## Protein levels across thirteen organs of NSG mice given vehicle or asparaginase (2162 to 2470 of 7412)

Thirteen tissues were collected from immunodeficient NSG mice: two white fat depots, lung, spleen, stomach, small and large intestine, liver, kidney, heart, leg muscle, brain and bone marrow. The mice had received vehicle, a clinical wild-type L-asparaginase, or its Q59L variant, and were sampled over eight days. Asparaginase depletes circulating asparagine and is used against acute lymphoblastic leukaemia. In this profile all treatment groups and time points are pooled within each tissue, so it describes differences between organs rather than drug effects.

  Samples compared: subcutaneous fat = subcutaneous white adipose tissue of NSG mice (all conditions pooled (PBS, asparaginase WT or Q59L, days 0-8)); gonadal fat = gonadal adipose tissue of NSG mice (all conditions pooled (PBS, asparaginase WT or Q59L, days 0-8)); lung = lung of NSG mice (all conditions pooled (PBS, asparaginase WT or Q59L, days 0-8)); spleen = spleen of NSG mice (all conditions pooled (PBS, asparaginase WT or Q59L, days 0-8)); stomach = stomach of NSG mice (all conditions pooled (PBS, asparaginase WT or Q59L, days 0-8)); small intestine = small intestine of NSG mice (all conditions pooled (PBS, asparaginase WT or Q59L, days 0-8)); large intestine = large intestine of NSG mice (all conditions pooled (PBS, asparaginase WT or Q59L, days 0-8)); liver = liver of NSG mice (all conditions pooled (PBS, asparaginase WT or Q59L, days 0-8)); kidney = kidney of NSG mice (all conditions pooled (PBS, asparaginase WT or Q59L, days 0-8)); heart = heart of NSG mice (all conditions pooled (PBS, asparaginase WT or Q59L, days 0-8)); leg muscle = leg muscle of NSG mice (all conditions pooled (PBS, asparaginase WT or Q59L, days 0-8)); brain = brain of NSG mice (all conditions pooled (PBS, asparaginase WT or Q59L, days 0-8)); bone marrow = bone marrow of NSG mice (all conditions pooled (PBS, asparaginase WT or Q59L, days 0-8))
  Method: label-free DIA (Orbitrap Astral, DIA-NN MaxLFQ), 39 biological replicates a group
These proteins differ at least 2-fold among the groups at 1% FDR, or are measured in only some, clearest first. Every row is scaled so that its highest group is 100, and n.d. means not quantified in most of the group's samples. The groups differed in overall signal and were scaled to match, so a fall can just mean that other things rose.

gene	subcutaneous fat	gonadal fat	lung	spleen	stomach	small intestine	large intestine	liver	kidney	heart	leg muscle	brain	bone marrow
Idh1	57	65	18	17	17	18	31	52	100	21	14	13	19
Pdk4	30	26	n.d.	n.d.	13	n.d.	n.d.	n.d.	n.d.	71	100	n.d.	n.d.
Cd2ap	43	52	54	67	62	100	92	66	86	24	22	13	17
Plcb3	24	19	41	19	28	100	47	13	17	13	15	14	13
Rab11fip5	66	37	20	16	17	15	17	n.d.	100	66	35	89	13
Nudt13	38	31	n.d.	n.d.	18	n.d.	13	n.d.	n.d.	100	30	n.d.	n.d.
Crip2	n.d.	n.d.	27	n.d.	15	n.d.	13	n.d.	n.d.	100	n.d.	14	n.d.
Tax1bp3	64	58	99	28	61	100	87	n.d.	49	77	n.d.	13	19
Errfi1	n.d.	n.d.	13	n.d.	n.d.	n.d.	n.d.	100	55	n.d.	n.d.	n.d.	n.d.
Ttc38	35	48	26	16	51	37	59	62	57	100	28	13	13
Pold2	17	18	21	84	20	55	34	13	13	n.d.	n.d.	18	100
Podn	100	46	19	13	17	n.d.	20	n.d.	n.d.	24	46	n.d.	n.d.
Reep2	n.d.	n.d.	n.d.	n.d.	17	n.d.	13	n.d.	n.d.	n.d.	n.d.	100	n.d.
Btd	63	69	n.d.	28	18	n.d.	21	100	89	30	31	13	28
Ifi205a	100	56	22	45	15	61	18	22	13	30	48	n.d.	17
Rpl28	22	25	30	100	36	23	38	76	34	39	13	19	87
H2-Ab1	32	29	34	100	13	n.d.	19	n.d.	16	n.d.	n.d.	n.d.	23
Mapk13	n.d.	n.d.	13	n.d.	35	100	56	n.d.	n.d.	n.d.	35	n.d.	42
Anxa11	27	29	41	32	42	32	71	21	34	39	100	13	64
Slc4a7	28	27	13	22	60	61	100	18	19	29	n.d.	45	16
Cpped1	50	49	14	13	26	32	32	42	52	100	95	27	17
Agk	22	20	39	21	41	18	29	13	29	44	14	100	13
Timm29	17	20	13	17	21	n.d.	24	n.d.	20	50	n.d.	100	18
Radil	22	13	100	n.d.	n.d.	n.d.	n.d.	n.d.	n.d.	n.d.	n.d.	21	n.d.
Szrd1	29	20	n.d.	15	19	20	34	26	20	47	100	16	13
Cpn2	100	66	52	23	15	n.d.	13	50	36	54	46	16	41
Pafah2	22	30	18	14	47	23	43	63	100	n.d.	n.d.	13	25
Myl6b	18	13	n.d.	n.d.	n.d.	n.d.	n.d.	n.d.	38	24	100	29	n.d.
Parp3	51	54	100	46	38	36	42	47	49	21	49	13	20
Lars2	22	29	13	15	21	15	26	17	49	100	30	26	14
Rgs10	69	58	50	48	57	49	80	13	19	26	25	100	62
Carmil2	n.d.	n.d.	n.d.	n.d.	n.d.	n.d.	n.d.	n.d.	n.d.	n.d.	n.d.	100	13
Cmpk1	28	34	13	15	23	40	100	28	41	18	16	26	15
Agpat1	60	84	36	39	19	n.d.	19	n.d.	n.d.	13	31	100	53
Iigp1	15	13	31	23	15	20	13	100	n.d.	16	n.d.	n.d.	13
Os9	40	45	20	13	24	60	28	100	57	15	22	23	15
Capns1	97	97	100	23	46	27	48	13	49	38	62	33	20
Hbb-bh1	20	29	41	58	n.d.	n.d.	n.d.	19	n.d.	100	23	13	54
Slc25a5	43	44	16	47	96	24	64	45	58	100	13	85	36
Akr1c20	n.d.	n.d.	n.d.	n.d.	n.d.	n.d.	n.d.	13	n.d.	n.d.	100	n.d.	n.d.
Sdcbp	19	15	33	50	23	13	18	n.d.	25	100	n.d.	38	41
Cdipt	32	30	72	44	62	28	43	17	13	21	42	100	30
Kctd17	27	30	13	16	28	72	21	100	51	n.d.	n.d.	27	n.d.
Nectin1	20	13	25	n.d.	28	n.d.	20	57	69	n.d.	n.d.	100	n.d.
Lig1	n.d.	n.d.	13	78	14	34	20	n.d.	n.d.	n.d.	n.d.	24	100
Grp	n.d.	n.d.	n.d.	n.d.	100	15	60	n.d.	n.d.	n.d.	n.d.	13	n.d.
Rab37	57	36	13	29	16	n.d.	26	95	100	89	n.d.	31	24
Clvs2	n.d.	n.d.	n.d.	n.d.	n.d.	n.d.	12	n.d.	n.d.	n.d.	n.d.	100	n.d.
Apip	46	46	23	20	14	14	17	25	26	100	50	13	21
Actn1	22	22	45	67	99	39	100	13	17	15	15	35	41
Mrpl24	27	30	13	34	33	75	50	34	62	100	39	32	35
Pex3	81	100	13	15	29	22	20	35	37	24	n.d.	21	14
Prkd2	31	34	100	39	31	27	28	18	13	16	n.d.	18	53
Rpl31	18	21	18	59	41	82	44	100	30	29	13	21	67
Lrpap1	39	56	20	16	18	19	20	50	100	28	47	22	13
Gphn	35	37	21	15	31	42	24	72	48	22	51	100	13
Brk1	23	16	37	29	36	49	36	22	33	13	n.d.	100	25
Hpf1	n.d.	13	21	78	23	19	24	n.d.	n.d.	n.d.	n.d.	14	100
Mrpl41	33	33	13	17	24	55	44	100	84	94	51	34	15
Fundc2	31	32	19	24	30	13	26	n.d.	38	100	93	52	24
Rab8a	95	78	50	53	55	100	39	51	34	13	n.d.	35	52
Rbms1	53	51	100	72	49	n.d.	33	78	42	26	n.d.	13	48
Ppl	31	64	100	13	77	30	20	21	16	24	29	n.d.	n.d.
Enpp6	n.d.	n.d.	n.d.	n.d.	n.d.	n.d.	n.d.	n.d.	20	13	n.d.	100	n.d.
Sptlc1	46	41	100	52	81	88	58	22	39	n.d.	n.d.	13	74
Rpa1	16	18	19	78	21	24	26	15	16	13	17	16	100
Arrb2	23	23	29	60	14	23	13	24	n.d.	n.d.	n.d.	20	100
Prune2	25	16	20	19	17	n.d.	17	n.d.	n.d.	37	n.d.	100	13
Lrrc57	35	35	80	35	35	15	23	20	22	22	13	100	23
Prkar2a	34	37	100	15	35	14	44	30	25	44	72	65	13
Epcam	n.d.	n.d.	26	n.d.	13	93	100	n.d.	30	n.d.	n.d.	n.d.	n.d.
Cd82	15	13	33	100	17	18	17	16	13	n.d.	n.d.	61	44
Pfas	28	28	31	93	38	32	41	23	30	19	13	38	100
Acvrl1	22	17	100	26	13	n.d.	14	n.d.	n.d.	n.d.	n.d.	n.d.	n.d.
Irag2	21	21	29	72	16	18	21	13	n.d.	n.d.	n.d.	n.d.	100
Sort1	76	100	89	21	32	25	31	n.d.	13	n.d.	n.d.	69	35
Ctsl	58	69	26	25	94	n.d.	24	100	51	47	79	13	33
Mrps5	29	35	13	28	40	79	48	66	71	100	42	38	27
Cadps2	n.d.	n.d.	16	n.d.	13	n.d.	16	n.d.	n.d.	n.d.	n.d.	100	n.d.
Rbpms2	33	39	15	45	31	13	37	83	100	37	n.d.	n.d.	45
Hmga1	64	57	76	13	38	93	93	58	45	100	37	88	n.d.
Hexa	25	30	26	74	13	28	37	24	20	21	27	24	100
Ints6	13	15	23	34	23	n.d.	20	28	18	100	n.d.	15	37
Alad	59	82	13	31	35	15	19	100	55	68	40	20	29
Sarg	n.d.	n.d.	100	n.d.	73	63	28	13	29	n.d.	n.d.	n.d.	n.d.
Tbcb	55	56	47	44	51	13	49	48	48	100	67	81	52
Zfand2b	40	43	13	21	24	n.d.	33	100	39	29	34	74	35
Nit2	30	29	17	13	18	19	22	100	83	88	50	18	15
Epha4	n.d.	n.d.	15	n.d.	15	n.d.	13	n.d.	n.d.	n.d.	n.d.	100	n.d.
Clip1	21	18	24	13	22	15	20	22	23	75	100	26	15
Rps6ka1	14	13	48	45	50	74	82	14	25	n.d.	n.d.	23	100
Oas3	n.d.	n.d.	13	37	n.d.	100	38	n.d.	n.d.	n.d.	n.d.	n.d.	55
Snx1	46	43	32	44	32	51	38	25	100	19	13	51	38
Nsdhl	97	100	40	31	51	34	53	95	68	n.d.	13	26	30
Wdr46	27	29	23	32	33	43	35	13	22	n.d.	n.d.	100	31
Cldn5	29	28	100	n.d.	n.d.	n.d.	n.d.	n.d.	n.d.	n.d.	n.d.	13	n.d.
Pcmt1	30	29	38	24	28	25	29	13	23	82	81	100	27
Mmp9	n.d.	n.d.	13	14	n.d.	n.d.	n.d.	n.d.	n.d.	n.d.	n.d.	n.d.	100
Oma1	27	28	21	n.d.	41	22	38	30	45	100	n.d.	21	13
Exog	22	16	23	n.d.	20	n.d.	15	n.d.	n.d.	23	n.d.	100	13
Trio	16	13	22	18	14	n.d.	15	n.d.	15	n.d.	n.d.	100	15
Tpm3	26	32	53	13	69	60	65	41	100	30	41	37	27
Samm50	32	33	14	24	34	18	13	16	30	100	46	42	21
Rab4a	23	25	25	26	30	43	33	32	24	27	n.d.	100	13
Tmem177	36	32	28	19	25	n.d.	29	n.d.	37	100	40	51	13
Sf3b1	34	29	69	100	58	84	60	43	36	13	16	43	94
Sar1b	52	59	13	29	54	65	36	78	32	33	100	45	27
Dhps	44	40	19	34	22	n.d.	25	23	14	51	100	64	36
Mrps28	36	36	14	28	32	21	45	67	61	100	46	27	29
Gnl1	18	21	24	24	18	15	15	14	19	16	14	100	20
Spcs2	38	37	53	62	100	41	44	31	23	14	n.d.	21	54
Cxadr	n.d.	31	76	14	78	51	83	79	33	100	n.d.	50	28
Tm9sf2	16	17	28	17	46	45	100	16	15	14	n.d.	19	20
Srsf7	41	41	14	88	30	n.d.	43	57	46	52	27	54	100
Anln	n.d.	n.d.	n.d.	40	14	n.d.	14	n.d.	n.d.	n.d.	n.d.	100	31
Cyth1	23	22	45	44	33	33	30	14	24	59	54	100	54
Ecsit	44	43	14	22	33	29	32	29	64	100	62	38	18
Agpat4	18	14	100	30	88	27	69	n.d.	n.d.	n.d.	n.d.	78	16
St14	n.d.	n.d.	14	n.d.	45	100	65	n.d.	26	n.d.	n.d.	n.d.	n.d.
Itga6	79	100	74	57	70	86	75	14	64	53	45	27	41
Rps24	18	24	24	95	50	n.d.	52	33	31	33	14	26	100
Lcmt1	34	39	34	38	25	n.d.	32	14	21	31	77	100	53
Cpq	100	95	25	55	18	20	24	65	80	46	29	14	50
Adrm1	44	48	45	19	25	n.d.	29	14	18	76	100	58	25
Mrpl21	31	34	14	29	22	n.d.	32	51	37	100	37	33	34
Tmlhe	68	74	18	15	56	55	47	23	41	100	44	14	17
Dhrs11	36	37	39	77	25	100	51	42	33	96	55	14	82
Bola3	15	19	n.d.	n.d.	23	16	18	18	32	100	33	14	n.d.
Glrx5	33	44	14	30	30	23	22	100	43	90	49	24	18
Rnf114	23	26	28	26	14	35	27	57	33	100	73	17	20
Adgre5	63	73	100	34	31	n.d.	32	28	24	41	37	14	52
Eno1	52	57	20	20	58	14	40	41	50	45	100	73	33
Jpt2	32	42	22	28	42	100	73	49	43	25	26	14	26
Wdr37	20	25	42	27	24	19	20	14	20	29	26	100	26
Hmgcl	28	26	14	18	30	39	47	93	100	74	32	18	16
Fn3krp	45	55	76	76	41	17	40	14	46	55	29	100	73
Nrm	32	27	100	66	41	n.d.	45	n.d.	14	16	n.d.	22	88
Pmm1	19	17	14	21	23	n.d.	21	n.d.	n.d.	n.d.	n.d.	100	n.d.
Cap1	35	37	83	100	73	55	67	26	37	16	14	64	85
Exosc10	16	14	18	29	25	14	22	20	19	100	65	19	32
Srgap3	n.d.	n.d.	n.d.	14	n.d.	n.d.	15	n.d.	n.d.	n.d.	n.d.	100	17
Acyp1	35	31	25	42	27	14	30	22	43	98	100	89	42
S1pr1	n.d.	13	n.d.	n.d.	n.d.	n.d.	n.d.	n.d.	n.d.	n.d.	n.d.	100	n.d.
Abi2	14	15	15	17	18	n.d.	15	n.d.	16	n.d.	n.d.	100	14
Ace2	n.d.	n.d.	n.d.	n.d.	17	100	n.d.	n.d.	41	n.d.	n.d.	14	n.d.
Mylk3	n.d.	n.d.	n.d.	14	n.d.	n.d.	n.d.	n.d.	n.d.	100	n.d.	n.d.	n.d.
Fam234a	25	23	26	15	65	45	100	34	27	30	n.d.	21	14
Smim20	22	19	16	16	24	n.d.	31	30	48	100	44	35	14
Ifrd2	14	17	n.d.	85	16	n.d.	15	n.d.	n.d.	n.d.	n.d.	n.d.	100
Tek	25	20	100	25	n.d.	n.d.	20	n.d.	25	30	n.d.	n.d.	14
Prx	50	n.d.	100	n.d.	n.d.	n.d.	n.d.	n.d.	n.d.	n.d.	13	n.d.	n.d.
Eif2ak2	28	26	36	63	48	100	63	41	29	n.d.	n.d.	14	57
Pik3c3	63	49	72	89	59	35	35	44	28	14	n.d.	100	77
Cyld	17	22	22	27	17	n.d.	14	n.d.	18	n.d.	n.d.	100	22
Gga2	20	24	18	22	42	n.d.	14	15	21	100	n.d.	22	27
Kif1a	14	16	18	19	18	16	16	16	22	n.d.	20	100	14
Slc35c1	n.d.	n.d.	n.d.	14	35	n.d.	100	n.d.	n.d.	n.d.	n.d.	n.d.	21
Dennd3	17	24	100	23	25	28	24	n.d.	24	n.d.	n.d.	14	28
Snrpg	56	52	45	100	60	14	76	35	57	41	32	31	99
Colgalt1	61	51	64	100	40	55	53	58	30	42	44	14	69
Epb41l2	100	90	96	40	21	27	25	15	16	14	20	63	14
Plxna1	24	24	50	34	16	16	14	n.d.	14	15	n.d.	100	21
Thnsl1	17	19	n.d.	15	21	n.d.	14	n.d.	18	65	n.d.	100	n.d.
Pla2g15	91	100	52	87	21	17	29	41	14	30	35	32	61
Adcy5	70	79	14	39	49	n.d.	27	n.d.	n.d.	31	n.d.	100	19
Fkbp9	100	90	37	35	42	n.d.	35	23	33	29	31	14	26
Pycr2	33	33	59	100	56	56	50	14	21	n.d.	n.d.	78	88
Pitpna	34	33	54	33	50	41	40	14	22	19	64	100	32
Gnpda1	31	26	14	37	20	26	19	18	100	33	34	35	28
Pfkfb1	43	54	17	14	n.d.	n.d.	n.d.	71	n.d.	29	100	n.d.	34
Pxmp2	38	39	n.d.	n.d.	n.d.	n.d.	n.d.	100	49	49	n.d.	14	n.d.
App	22	27	65	16	26	23	25	14	50	14	n.d.	100	16
Ppp1cb	26	30	55	30	78	14	78	14	20	100	66	68	35
Ppp2r1a	28	36	44	33	32	23	33	14	18	32	32	100	31
Ergic1	70	65	65	38	100	33	62	25	22	14	14	67	22
Rpl24	20	39	35	85	46	n.d.	43	28	22	46	14	36	100
Hnrnpa0	16	26	57	73	24	46	68	34	32	26	14	57	100
Ywhag	99	100	24	23	25	14	21	23	17	51	85	83	22
Galk1	38	44	55	45	78	37	34	100	72	21	14	22	46
Lmna	87	66	83	21	80	38	100	37	30	79	63	19	14
Apobr	43	28	52	69	n.d.	36	14	25	n.d.	n.d.	n.d.	n.d.	100
Efhd1	34	18	n.d.	33	n.d.	n.d.	14	n.d.	100	20	n.d.	26	n.d.
Pola1	20	16	15	88	14	43	17	n.d.	n.d.	n.d.	n.d.	n.d.	100
Lyplal1	58	81	18	17	17	n.d.	24	62	100	14	42	24	18
Ttc9b	22	25	40	34	n.d.	n.d.	n.d.	100	38	n.d.	n.d.	14	37
Rpl10a	32	30	31	85	57	26	57	49	34	30	14	24	100
Gna11	65	72	75	30	51	62	58	16	33	20	14	100	15
Sec11a	68	70	39	70	100	n.d.	67	78	38	18	14	20	66
Micu3	20	15	14	15	29	71	22	n.d.	25	26	32	100	n.d.
Tns2	42	42	100	56	35	14	26	26	22	32	29	14	16
Thrsp	64	100	n.d.	n.d.	n.d.	n.d.	n.d.	14	n.d.	n.d.	n.d.	n.d.	n.d.
Gsdme	63	52	46	14	100	39	40	30	30	n.d.	n.d.	43	25
Abcd3	36	39	59	16	54	76	28	98	100	15	n.d.	22	14
Ahcy	18	17	15	22	19	14	37	100	32	23	27	15	22
Micu2	14	15	35	21	64	91	100	24	21	23	n.d.	n.d.	27
Q8C3W1	26	22	40	65	25	25	28	24	47	48	n.d.	100	14
Ano10	88	100	54	21	60	40	52	15	14	15	51	23	22
Camp	n.d.	n.d.	16	14	n.d.	n.d.	n.d.	n.d.	n.d.	n.d.	n.d.	n.d.	100
H2-Q9	93	90	41	100	14	n.d.	14	45	n.d.	22	17	n.d.	91
S100a16	44	33	64	17	100	n.d.	80	27	20	61	93	62	14
Atp11a	n.d.	15	45	n.d.	19	n.d.	14	n.d.	100	n.d.	n.d.	18	n.d.
Fads2	15	14	46	59	18	49	32	100	26	n.d.	n.d.	52	44
Arl1	43	44	54	50	91	49	100	39	46	23	14	33	41
Igtp	21	15	18	37	14	100	17	21	n.d.	n.d.	n.d.	n.d.	30
Map7d1	45	47	74	33	32	39	33	32	14	89	40	100	21
Nme2	28	28	17	14	30	34	26	30	61	94	100	17	17
Kiaa0319l	n.d.	n.d.	14	17	22	100	20	n.d.	n.d.	n.d.	n.d.	20	21
Kras	24	24	73	21	33	26	43	18	29	15	14	100	22
Dctn2	70	62	53	14	47	39	57	52	67	76	54	100	20
Ssr4	40	38	43	45	100	38	60	82	21	14	16	20	60
Ankrd29	16	16	14	n.d.	n.d.	n.d.	15	n.d.	n.d.	n.d.	n.d.	100	n.d.
Ptgr2	30	43	22	16	14	19	17	26	32	100	27	14	20
Zc2hc1a	23	19	31	14	21	n.d.	17	n.d.	n.d.	22	n.d.	100	n.d.
Arfip2	17	19	20	14	63	29	72	n.d.	38	n.d.	n.d.	100	n.d.
Npepps	35	43	30	27	38	53	38	14	25	73	79	100	36
Mink1	20	21	37	29	25	20	18	17	18	14	18	100	24
Arf6	45	49	56	52	100	76	82	41	37	15	14	89	38
Sts	100	81	52	27	21	n.d.	14	64	n.d.	16	25	25	28
Rpl27	14	24	33	80	32	53	46	63	25	35	16	23	100
Parvg	n.d.	n.d.	14	54	n.d.	n.d.	n.d.	n.d.	n.d.	n.d.	n.d.	n.d.	100
Swap70	38	35	100	47	25	28	31	19	27	16	18	14	36
Slc67a1	14	n.d.	n.d.	n.d.	62	52	50	68	100	n.d.	n.d.	n.d.	n.d.
Pald1	29	28	100	41	19	n.d.	14	19	17	23	n.d.	19	19
Jcad	27	31	100	16	17	15	14	19	22	40	38	37	n.d.
Prkg1	27	20	100	58	82	32	62	14	16	49	n.d.	21	28
Dnajc16	n.d.	32	14	19	27	35	27	51	100	n.d.	n.d.	40	n.d.
Ap3d1	26	24	43	38	35	27	32	26	28	14	n.d.	100	31
Ak3	39	44	32	20	53	27	36	100	75	65	14	28	17
Lyn	33	27	88	100	31	31	26	25	22	23	n.d.	14	56
Tbk1	22	19	37	29	16	n.d.	14	n.d.	n.d.	100	n.d.	32	32
Unc45a	21	20	66	38	100	46	60	29	22	n.d.	n.d.	14	28
Gstm4	20	27	26	16	16	n.d.	25	87	14	61	100	15	26
Tspyl4	n.d.	n.d.	11	n.d.	22	n.d.	15	n.d.	n.d.	n.d.	n.d.	100	n.d.
Csf2rb	n.d.	n.d.	14	26	36	100	37	56	66	n.d.	n.d.	n.d.	n.d.
Rab6a	44	40	82	28	54	25	65	20	29	25	14	100	31
Col5a1	100	19	17	n.d.	24	29	14	n.d.	n.d.	21	66	n.d.	n.d.
Ccdc85c	n.d.	n.d.	17	n.d.	27	100	37	n.d.	44	14	n.d.	23	n.d.
Rpl15	21	23	16	92	49	30	39	28	19	27	14	26	100
Tmed5	100	98	54	41	78	32	39	56	20	14	35	19	42
Opa3	n.d.	35	n.d.	n.d.	31	n.d.	30	14	n.d.	100	37	59	n.d.
Epb41	29	33	66	72	20	18	14	43	100	48	32	16	46
Ceacam20	n.d.	n.d.	n.d.	n.d.	n.d.	100	14	n.d.	n.d.	n.d.	n.d.	n.d.	n.d.
Tnfaip8l2	41	20	44	100	14	46	17	n.d.	n.d.	n.d.	n.d.	n.d.	60
Hdlbp	30	32	26	29	62	52	52	100	36	20	14	16	28
Galnt10	n.d.	n.d.	n.d.	29	14	33	100	n.d.	n.d.	n.d.	n.d.	n.d.	28
Rpl22l1	14	20	18	79	65	33	65	60	18	n.d.	n.d.	24	100
Ntrk2	21	14	n.d.	n.d.	n.d.	n.d.	n.d.	n.d.	n.d.	n.d.	n.d.	100	n.d.
Map2k1	19	21	32	21	33	28	32	20	16	14	32	100	24
Tradd	38	43	74	60	60	56	100	75	58	n.d.	n.d.	14	46
Paox	50	50	24	100	34	43	32	16	20	14	28	20	76
Ddx21	26	26	44	88	50	68	45	43	28	15	20	14	100
Ncapg2	n.d.	n.d.	n.d.	84	14	n.d.	14	n.d.	n.d.	n.d.	n.d.	n.d.	100
Cntnap4	n.d.	n.d.	100	n.d.	n.d.	n.d.	n.d.	n.d.	n.d.	n.d.	n.d.	14	n.d.
Abcb1a	16	14	28	27	22	78	100	41	15	21	n.d.	38	n.d.
Llgl1	24	21	38	31	22	n.d.	18	n.d.	15	14	n.d.	100	23
Mthfd1	19	22	44	84	44	42	37	100	90	14	22	25	85
Ogfr	28	30	19	21	14	100	27	55	39	26	29	17	24
Itih1	100	66	55	41	57	33	38	61	53	77	63	14	45
Ndufaf5	30	25	n.d.	n.d.	30	n.d.	26	22	34	100	75	43	14
Kmt2e	25	26	n.d.	n.d.	25	n.d.	14	34	24	100	n.d.	n.d.	n.d.
Mrpl45	35	32	14	31	36	61	60	41	64	100	42	41	30
Pmpca	41	42	14	16	29	24	26	39	50	100	43	25	16
Ndufaf1	38	33	14	21	30	52	29	43	50	100	50	33	20
Il1rap	100	61	37	15	15	n.d.	14	45	36	41	43	23	25
Itgad	n.d.	n.d.	14	100	n.d.	n.d.	n.d.	n.d.	n.d.	n.d.	n.d.	n.d.	18
Slc25a25	n.d.	13	n.d.	n.d.	17	n.d.	13	n.d.	n.d.	n.d.	n.d.	100	n.d.
Rilp	22	14	n.d.	n.d.	n.d.	n.d.	n.d.	39	21	100	45	n.d.	n.d.
Rcc1	38	36	38	20	47	100	63	32	53	36	35	33	14
Mtx3	14	16	20	n.d.	31	n.d.	17	n.d.	42	n.d.	n.d.	100	n.d.
Nat8f7/Nat8f3	n.d.	n.d.	14	n.d.	n.d.	n.d.	n.d.	n.d.	100	n.d.	n.d.	n.d.	n.d.
Coa7	31	32	14	n.d.	42	n.d.	30	85	56	100	70	27	n.d.
Ndufaf2	32	31	22	23	27	44	32	48	77	100	33	78	14
Pmm2	28	34	36	39	61	32	100	39	29	33	30	14	33
Asap1	29	28	48	60	27	24	20	33	22	14	n.d.	100	55
Mff	17	14	23	15	16	18	15	19	25	23	28	100	16
Acnat2	n.d.	n.d.	n.d.	n.d.	n.d.	40	14	75	100	n.d.	n.d.	n.d.	n.d.
Mrpl23	31	33	14	27	27	51	49	56	55	100	42	27	28
Rp2	56	51	68	100	56	81	63	14	35	20	n.d.	60	67
Arf5	45	50	54	56	53	20	65	31	32	20	15	100	49
Man2b1	40	34	25	49	23	37	48	99	48	23	20	15	100
Retreg1	n.d.	n.d.	15	n.d.	15	n.d.	18	n.d.	n.d.	48	100	20	n.d.
Atp4a	n.d.	n.d.	n.d.	n.d.	100	n.d.	n.d.	n.d.	n.d.	n.d.	n.d.	4	n.d.
Arhgef1	34	31	63	68	39	38	29	26	21	16	15	17	100
Scpep1	74	67	41	93	80	98	96	80	100	15	27	19	49
Dtd2	36	36	15	19	16	n.d.	25	35	29	54	100	18	26
Psip1	22	19	29	15	16	29	27	29	21	15	15	100	16
Arhgap18	63	76	53	86	61	64	35	34	100	35	n.d.	15	84
Cttn	37	43	40	25	65	55	65	93	100	44	27	88	15
Lysmd1	17	15	15	n.d.	17	n.d.	18	24	28	21	56	100	n.d.
Gsr	35	39	20	15	26	20	18	37	100	35	63	36	23
Klf5	n.d.	n.d.	n.d.	100	15	15	16	n.d.	n.d.	n.d.	n.d.	n.d.	100
Gsdmd	38	41	70	75	63	60	84	100	15	15	n.d.	n.d.	97
Adprhl1	n.d.	n.d.	n.d.	n.d.	n.d.	n.d.	n.d.	n.d.	n.d.	100	15	n.d.	n.d.
Rcsd1	21	15	26	31	20	18	16	20	20	75	100	n.d.	43
Pgpep1	18	17	19	20	n.d.	n.d.	22	34	100	38	n.d.	15	21
Diablo	15	22	n.d.	n.d.	n.d.	n.d.	17	61	n.d.	100	27	28	n.d.
Iscu	39	44	15	17	30	26	27	63	100	75	42	48	15
Sdf4	30	29	26	16	33	100	96	45	43	21	35	23	15
Setd7	21	20	15	23	24	n.d.	25	n.d.	n.d.	32	100	61	18
Cbr1	38	43	29	19	100	35	47	33	19	49	35	51	15
Fbxo4	63	100	42	27	29	n.d.	23	20	18	16	n.d.	23	15
Pi4ka	33	38	40	31	28	19	18	15	24	22	16	100	24
Ube2c	n.d.	n.d.	n.d.	100	15	30	19	n.d.	n.d.	n.d.	n.d.	n.d.	100
Stat6	54	58	76	86	48	n.d.	36	48	34	31	n.d.	15	100
Cds1	n.d.	n.d.	15	n.d.	31	100	30	n.d.	21	n.d.	n.d.	65	n.d.
Ppp2r5d	27	31	51	35	36	43	32	21	18	15	15	100	31
Naxd	39	40	85	18	57	28	47	40	73	100	47	53	15
Dnajc28	n.d.	15	n.d.	n.d.	31	n.d.	16	n.d.	24	100	43	18	n.d.
Src	21	20	59	57	38	30	45	19	19	20	15	100	53